Title: Plasma amino acids and related amines in sedentary and endurance-trained male and female F344 rats

Six-month-old male and female Fischer 344 rats ran on a treadmill five days a week at about 70% of their maximal oxygen uptake. Session length grew from 20 to 50 minutes over the programme, and blood plasma was taken after 1, 2, 4 or 8 weeks of training. Sedentary controls spent 15 minutes a day in a treadmill lane that did not move. Plasma amino acids and related amines were measured by targeted LC-MS/MS against standard curves; 3-methylhistidine is a textbook marker of muscle myofibrillar protein breakdown, while 1-methylhistidine comes largely from the breakdown of anserine.

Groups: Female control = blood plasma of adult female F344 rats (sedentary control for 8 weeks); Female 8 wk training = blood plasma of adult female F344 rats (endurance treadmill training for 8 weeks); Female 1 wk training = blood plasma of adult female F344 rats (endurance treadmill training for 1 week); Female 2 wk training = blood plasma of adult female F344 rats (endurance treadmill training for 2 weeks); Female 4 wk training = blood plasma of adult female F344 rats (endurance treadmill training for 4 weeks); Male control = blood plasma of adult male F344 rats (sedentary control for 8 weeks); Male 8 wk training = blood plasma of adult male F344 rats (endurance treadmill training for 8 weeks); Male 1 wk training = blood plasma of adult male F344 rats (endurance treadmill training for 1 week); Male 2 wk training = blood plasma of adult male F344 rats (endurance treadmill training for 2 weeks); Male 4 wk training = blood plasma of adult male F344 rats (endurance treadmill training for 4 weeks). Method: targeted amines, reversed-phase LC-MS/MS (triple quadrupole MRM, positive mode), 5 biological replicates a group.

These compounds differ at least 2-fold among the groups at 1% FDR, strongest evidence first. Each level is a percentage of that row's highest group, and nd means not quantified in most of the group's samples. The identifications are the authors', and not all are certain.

Name,Female control,Female 8 wk training,Female 1 wk training,Female 2 wk training,Female 4 wk training,Male control,Male 8 wk training,Male 1 wk training,Male 2 wk training,Male 4 wk training
2-Aminobutyric acid,79,31,74,100,34,24,19,22,27,24
Sarcosine,78,81,37,36,100,68,67,31,31,87
1-Methylhistidine,46,45,55,39,47,100,82,79,83,90
Cystathionine,80,55,95,100,68,93,38,95,96,47
Cysteine,89,100,81,83,70,76,72,53,44,86
Arginine,67,100,54,65,49,75,97,65,68,82
Anserine,61,50,75,75,79,89,79,100,93,64
Taurine,75,78,74,84,83,72,78,43,76,100
3-Methylhistidine,51,47,53,51,84,65,59,71,100,78

Sex separates several amines more clearly than training does: 1-methylhistidine is higher in every male group than in any female group, whereas 2-aminobutyric acid is higher in sedentary females and in females after 1–2 weeks of training than in any male group. Sedentary controls were collected alongside the 8-week groups only, so differences among the 1-, 2- and 4-week groups may partly reflect when the animals were sampled rather than training alone.